Polar metabolites in human NALM6 B-ALL cells after copper chelation, antimetabolites or complex IV inhibition

NALM6 B-cell acute lymphoblastic leukemia cells were grown with the cell-impermeable copper chelator bathocuproinedisulfonic acid (BCS) for about a week, or given 24 h of 6-mercaptopurine or methotrexate, alone or on top of BCS, or of the cytochrome c oxidase (complex IV) inhibitor ADDA 5 alone. Copper is an essential cofactor of complex IV, so depriving cells of it is expected to impair respiration. 6-Mercaptopurine is a thiopurine that blocks de novo purine synthesis, and methotrexate inhibits dihydrofolate reductase and thereby folate-dependent nucleotide synthesis. Polar metabolites were measured by targeted HILIC LC-MS.

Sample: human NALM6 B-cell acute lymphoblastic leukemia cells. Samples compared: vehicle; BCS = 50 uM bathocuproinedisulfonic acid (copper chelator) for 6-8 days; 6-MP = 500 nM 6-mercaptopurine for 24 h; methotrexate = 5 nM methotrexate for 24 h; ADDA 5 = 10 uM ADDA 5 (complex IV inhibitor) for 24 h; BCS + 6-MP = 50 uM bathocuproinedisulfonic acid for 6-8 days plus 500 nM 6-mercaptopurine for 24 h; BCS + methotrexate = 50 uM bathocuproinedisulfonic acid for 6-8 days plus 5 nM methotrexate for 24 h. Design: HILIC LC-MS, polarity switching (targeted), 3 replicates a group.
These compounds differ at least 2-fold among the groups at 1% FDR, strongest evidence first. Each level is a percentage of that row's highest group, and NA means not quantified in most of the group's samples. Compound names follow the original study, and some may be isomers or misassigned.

compound,vehicle,BCS,6-MP,methotrexate,ADDA 5,BCS + 6-MP,BCS + methotrexate
Ureidosuccinic acid,<1,100,<1,<1,<1,28,57
Glycerol 3-phosphate,3,95,2,3,7,100,99
IMP,3,100,8,4,6,11,97
Aspartic acid,84,4,74,100,36,4,4
Saccharopine,5,85,3,4,2,100,92
Dihydroorotic acid,4,85,2,2,4,37,100
AICAR,13,58,54,68,11,4,100
Sedoheptulose 7-phosphate,9,100,4,12,12,47,83
CAR 4:0,100,16,82,71,78,7,13
GMP,12,66,6,14,14,100,58
UDP-GlcNAc,95,12,100,88,77,28,12
UTP,49,6,100,70,42,28,6
Phosphoenolpyruvic acid,56,9,100,63,57,14,9
Ribose 5-phosphate,15,79,25,17,24,100,76
CTP,57,11,100,90,49,32,10
Guanidoacetic acid,47,56,37,27,33,100,63
ATP,100,55,41,81,72,16,55
ADP,61,46,38,100,47,10,32
S-Adenosylhomocysteine,87,22,47,40,100,23,30
S-Adenosylmethionine,100,55,89,89,96,31,60
UMP,64,29,100,73,50,98,30
Malic acid,100,34,52,96,93,22,44
3-Phosphoglyceric acid,56,31,100,86,69,31,23
CDP,55,20,72,100,57,38,17
Asymmetric dimethylarginine,27,56,28,28,23,100,55
Succinic acid,39,87,31,40,62,55,100
Glucose 6-phosphate,38,89,76,37,37,100,74
Hypoxanthine,66,39,42,45,100,52,37
Hexose phosphate,39,89,76,49,41,100,79

Every BCS-containing group has very low aspartate, while the pyrimidine intermediates ureidosuccinate and dihydroorotate rise, most in BCS alone and BCS with methotrexate. Both patterns fit impaired respiration, since aspartate synthesis and dihydroorotate oxidation depend on the electron transport chain. AICAR, an intermediate of purine synthesis that needs a folate-dependent step to proceed, is highest with BCS plus methotrexate and is also raised by methotrexate alone. Note that BCS was given for about a week whereas the other drugs were given for one day.